Tear fluid proteins of young and aged male and female C57BL/6 mice

Tears were collected from both eyes of individual C57BL/6 mice and combined per animal. The mice were young adults (8–10 weeks) or aged (about 52–87 weeks), of each sex, so the groups separate the effects of age and sex. Mouse tears come mainly from the lacrimal glands, which differ markedly between the sexes under androgen control. Tears also pick up proteins from the ocular surface epithelium and plasma.

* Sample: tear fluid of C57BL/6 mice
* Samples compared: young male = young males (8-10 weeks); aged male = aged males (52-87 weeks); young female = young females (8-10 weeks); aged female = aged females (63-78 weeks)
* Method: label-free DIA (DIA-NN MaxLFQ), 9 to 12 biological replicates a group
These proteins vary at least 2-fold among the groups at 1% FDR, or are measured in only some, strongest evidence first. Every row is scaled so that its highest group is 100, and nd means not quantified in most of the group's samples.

Wfdc12 (WAP four-disulfide core domain protein 12): young male = 100, aged male = 26, young female = 2, aged female = 5; Obp1b (Odorant-binding protein 1b): young male = 3, aged male = 1, young female = 83, aged female = 100; Leg1 (Protein LEG1 homolog): young male = 100, aged male = 98, young female = 2, aged female = 5; Jchain (Immunoglobulin J chain): young male = 14, aged male = 100, young female = 1, aged female = 43; A2ml1 (Alpha-2-macroglobulin-like protein 1): young male = 4, aged male = 13, young female = 15, aged female = 100; P01878 (Ig alpha chain C region): young male = 12, aged male = 100, young female = 2, aged female = 44; Mup4 (Major urinary protein 4): young male = 91, aged male = 100, young female = 7, aged female = 15; P06330 (Ig heavy chain V region AC38 205.12): young male = 18, aged male = 100, young female = 3, aged female = 41; B2m (Beta-2-microglobulin): young male = 100, aged male = 60, young female = 8, aged female = 17; Ighm (Immunoglobulin heavy constant mu): young male = nd, aged male = 16, young female = 3, aged female = 100; Esp1 (Exocrine gland-secreted peptide 1): young male = 5, aged male = 100, young female = nd, aged female = nd; Pnliprp1 (Inactive pancreatic lipase-related protein 1): young male = nd, aged male = nd, young female = 100, aged female = 10; P01631 (Ig kappa chain V-II region 26-10): young male = 11, aged male = 100, young female = 6, aged female = 39; Ctsb (Cathepsin B): young male = 20, aged male = 24, young female = 32, aged female = 100; Lrp2 (Low-density lipoprotein receptor-related protein 2): young male = 10, aged male = 24, young female = 15, aged female = 100; Sdc4 (Syndecan-4): young male = 15, aged male = 19, young female = 52, aged female = 100; Ifi30 (Gamma-interferon-inducible lysosomal thiol reductase): young male = 24, aged male = 20, young female = 43, aged female = 100; Mug1 (Murinoglobulin-1): young male = 26, aged male = 100, young female = 19, aged female = 47; Nid2 (Nidogen-2): young male = 23, aged male = 61, young female = 24, aged female = 100; Ighg2b (Immunoglobulin heavy constant gamma 2B): young male = 15, aged male = 51, young female = 13, aged female = 100.
Furin (Furin): young male = 18, aged male = 19, young female = 41, aged female = 100; Mia (Melanoma-derived growth regulatory protein): young male = 20, aged male = 24, young female = 42, aged female = 100; Hexb (Beta-hexosaminidase subunit beta): young male = 48, aged male = 100, young female = 17, aged female = 43; Egfr (Epidermal growth factor receptor): young male = 33, aged male = 27, young female = 53, aged female = 100; Pam (Peptidyl-glycine alpha-amidating monooxygenase): young male = 23, aged male = 33, young female = 43, aged female = 100; Fam3d (Protein FAM3D): young male = 82, aged male = 25, young female = 27, aged female = 100; Scgb2b20 (Secretoglobin family 2B member 20): young male = 100, aged male = 97, young female = 15, aged female = 54; Hp (Haptoglobin): young male = 26, aged male = 29, young female = 56, aged female = 100; Mucl2 (Mucin-like protein 2): young male = 23, aged male = 17, young female = 72, aged female = 100; Pglyrp1 (Peptidoglycan recognition protein 1): young male = 33, aged male = 75, young female = 22, aged female = 100; Fabp5 (Fatty acid-binding protein 5): young male = 26, aged male = 32, young female = 24, aged female = 100; P10404 (MLV-related proviral Env polyprotein): young male = 16, aged male = 54, young female = 19, aged female = 100; Lyz2 (Lysozyme C-2): young male = 21, aged male = 14, young female = 100, aged female = 15; Igkc (Immunoglobulin kappa constant): young male = 20, aged male = 100, young female = nd, aged female = 56; Bglap3 (Osteocalcin-related protein): young male = 38, aged male = 56, young female = 19, aged female = 100; Itih2 (Inter-alpha-trypsin inhibitor heavy chain H2): young male = 94, aged male = 92, young female = 31, aged female = 100; Grn (Progranulin): young male = 100, aged male = 88, young female = 26, aged female = 88; Os9 (Protein OS-9): young male = 100, aged male = 85, young female = 29, aged female = 78; Clu (Clusterin): young male = 26, aged male = 46, young female = 27, aged female = 100; Erp44 (Endoplasmic reticulum resident protein 44): young male = 31, aged male = 35, young female = 35, aged female = 100.
Cst3 (Cystatin-C): young male = 51, aged male = 100, young female = 30, aged female = 84; Manf (Mesencephalic astrocyte-derived neurotrophic factor): young male = 25, aged male = 29, young female = 29, aged female = 100; Pxdn (Peroxidasin homolog): young male = 48, aged male = 39, young female = 87, aged female = 100; Alb (Albumin): young male = 37, aged male = 50, young female = 15, aged female = 100; Tf (Serotransferrin): young male = 30, aged male = 50, young female = 20, aged female = 100; P4hb (Protein disulfide-isomerase): young male = 39, aged male = 40, young female = 68, aged female = 100; Hpx (Hemopexin): young male = 23, aged male = 44, young female = 15, aged female = 100; Igkv9-120 (Immunoglobulin kappa chain variable 9-120): young male = 26, aged male = 96, young female = nd, aged female = 100; Proc (Vitamin K-dependent protein C): young male = 26, aged male = 29, young female = 41, aged female = 100; Col7a1 (Collagen alpha-1(VII) chain): young male = 33, aged male = 38, young female = 38, aged female = 100; Dnajc3 (DnaJ homolog subfamily C member 3): young male = 100, aged male = 86, young female = 35, aged female = 99; Dmbt1 (Scavenger receptor cysteine-rich domain-containing protein DMBT1): young male = 28, aged male = 64, young female = 32, aged female = 100; Ganab (Neutral alpha-glucosidase AB): young male = 35, aged male = 43, young female = 49, aged female = 100; Gp2 (Pancreatic secretory granule membrane major glycoprotein GP2): young male = 37, aged male = 40, young female = 26, aged female = 100; Hspa13 (Heat shock 70 kDa protein 13): young male = 37, aged male = 39, young female = 51, aged female = 100; Lgals3bp (Galectin-3-binding protein): young male = 42, aged male = 100, young female = 28, aged female = 75; F5 (Coagulation factor V): young male = 38, aged male = 92, young female = 41, aged female = 100; Npc2 (NPC intracellular cholesterol transporter 2): young male = 32, aged male = 43, young female = 66, aged female = 100; Pdia3 (Protein disulfide-isomerase A3): young male = 41, aged male = 45, young female = 49, aged female = 100; Gba1 (Lysosomal acid glucosylceramidase): young male = 36, aged male = 46, young female = 46, aged female = 100.
Enpp3 (Ectonucleotide pyrophosphatase/phosphodiesterase family member 3): young male = 51, aged male = 76, young female = 34, aged female = 100; Fgg (Fibrinogen gamma chain): young male = 100, aged male = 54, young female = 42, aged female = 36; Ryr2 (Ryanodine receptor 2): young male = nd, aged male = nd, young female = 29, aged female = 100; Lgalsl (Galectin-related protein): young male = 100, aged male = 83, young female = 58, aged female = 33; Gsta2 (Glutathione S-transferase A2): young male = 100, aged male = 77, young female = 96, aged female = 44; Prss8 (Prostasin): young male = 82, aged male = 100, young female = 38, aged female = 56; Smpdl3a (Cyclic GMP-AMP phosphodiesterase SMPDL3A): young male = 37, aged male = 33, young female = 47, aged female = 100; Galnt7 (N-acetylgalactosaminyltransferase 7): young male = 42, aged male = 48, young female = 36, aged female = 100; Anpep (Aminopeptidase N): young male = 31, aged male = 40, young female = 40, aged female = 100; Dnase1 (Deoxyribonuclease-1): young male = 58, aged male = 35, young female = 81, aged female = 100; Ca6 (Carbonic anhydrase 6): young male = 33, aged male = 95, young female = 40, aged female = 100; Azgp1 (Zinc-alpha-2-glycoprotein): young male = 100, aged male = 88, young female = nd, aged female = 40; Mogs (Mannosyl-oligosaccharide glucosidase): young male = 38, aged male = 38, young female = 53, aged female = 100; Gsta4 (Glutathione S-transferase A4): young male = 90, aged male = 69, young female = 100, aged female = 48; Krt4 (Keratin, type II cytoskeletal 4): young male = 35, aged male = 96, young female = 73, aged female = 100; Ltf (Lactotransferrin): young male = 38, aged male = 79, young female = 35, aged female = 100; Pip (Prolactin-inducible protein homolog): young male = 45, aged male = 41, young female = 30, aged female = 100; Glg1 (Golgi apparatus protein 1): young male = 45, aged male = 44, young female = 49, aged female = 100; Mfge8 (Lactadherin): young male = 38, aged male = 48, young female = 50, aged female = 100; Ecm1 (Extracellular matrix protein 1): young male = 45, aged male = 59, young female = 44, aged female = 100.
Mydgf (Myeloid-derived growth factor): young male = 52, aged male = 45, young female = 40, aged female = 100; Sftpd (Pulmonary surfactant-associated protein D): young male = 40, aged male = 100, young female = 41, aged female = 88; Ccl9 (C-C motif chemokine 9): young male = 36, aged male = 100, young female = nd, aged female = 44; Sil1 (Nucleotide exchange factor SIL1): young male = 96, aged male = 87, young female = 43, aged female = 100; Man1a1 (Mannosyl-oligosaccharide 1,2-alpha-mannosidase IA): young male = 59, aged male = 100, young female = 36, aged female = 89; Erp29 (Endoplasmic reticulum resident protein 29): young male = 57, aged male = 40, young female = 43, aged female = 100; Hnrnpa3 (Heterogeneous nuclear ribonucleoprotein A3): young male = 48, aged male = 56, young female = 48, aged female = 100; Il1rap (Interleukin-1 receptor accessory protein): young male = nd, aged male = 47, young female = 70, aged female = 100; Prkcsh (Glucosidase 2 subunit beta): young male = 55, aged male = 64, young female = 47, aged female = 100; Htra1 (Serine protease HTRA1): young male = 75, aged male = 100, young female = 42, aged female = 66; Gpld1 (Phosphatidylinositol-glycan-specific phospholipase D): young male = 42, aged male = 48, young female = 61, aged female = 100; Dag1 (Dystroglycan 1): young male = 47, aged male = 54, young female = 44, aged female = 100; Psmd14 (26S proteasome non-ATPase regulatory subunit 14): young male = 100, aged male = 80, young female = 87, aged female = 49; B4galt1 (Beta-1,4-galactosyltransferase 1): young male = nd, aged male = 50, young female = nd, aged female = 100; Hspb1 (Heat shock protein beta-1): young male = 88, aged male = 68, young female = 100, aged female = 46; Cpd (Carboxypeptidase D): young male = 47, aged male = 44, young female = 57, aged female = 100; Cbr2 (Carbonyl reductase [NADPH] 2): young male = 48, aged male = 63, young female = 52, aged female = 100; Man2a1 (Alpha-mannosidase 2): young male = 83, aged male = 96, young female = 48, aged female = 100; Rbp1 (Retinol-binding protein 1): young male = 50, aged male = 74, young female = 43, aged female = 100; Serpinb11 (Serpin B11): young male = 57, aged male = 82, young female = 45, aged female = 100.
Krt8 (Keratin, type II cytoskeletal 8): young male = 50, aged male = 92, young female = 55, aged female = 100; B4galnt1 (Beta-1,4 N-acetylgalactosaminyltransferase 1): young male = 100, aged male = 93, young female = 48, aged female = 91; Ephx2 (Bifunctional epoxide hydrolase 2): young male = 100, aged male = 76, young female = 83, aged female = 49; Gdpd3 (Lysophospholipase D GDPD3): young male = 49, aged male = 100, young female = 53, aged female = 63; Ctsz (Cathepsin Z): young male = 55, aged male = 50, young female = 56, aged female = 100.

The immunoglobulin J chain, the IgA constant region and a kappa chain are higher in aged than in young animals of both sexes, and highest in aged males; the IgM and IgG2b heavy constant chains instead peak in aged females. Sex-biased secretory proteins separate cleanly: exocrine gland-secreted peptide 1 was detected only in males and is highest in aged males, while Mup4, Wfdc12 and Leg1 are male-biased. Odorant-binding protein 1b is female-biased, and pancreatic lipase-related protein 1 was detected only in females, mostly in young females.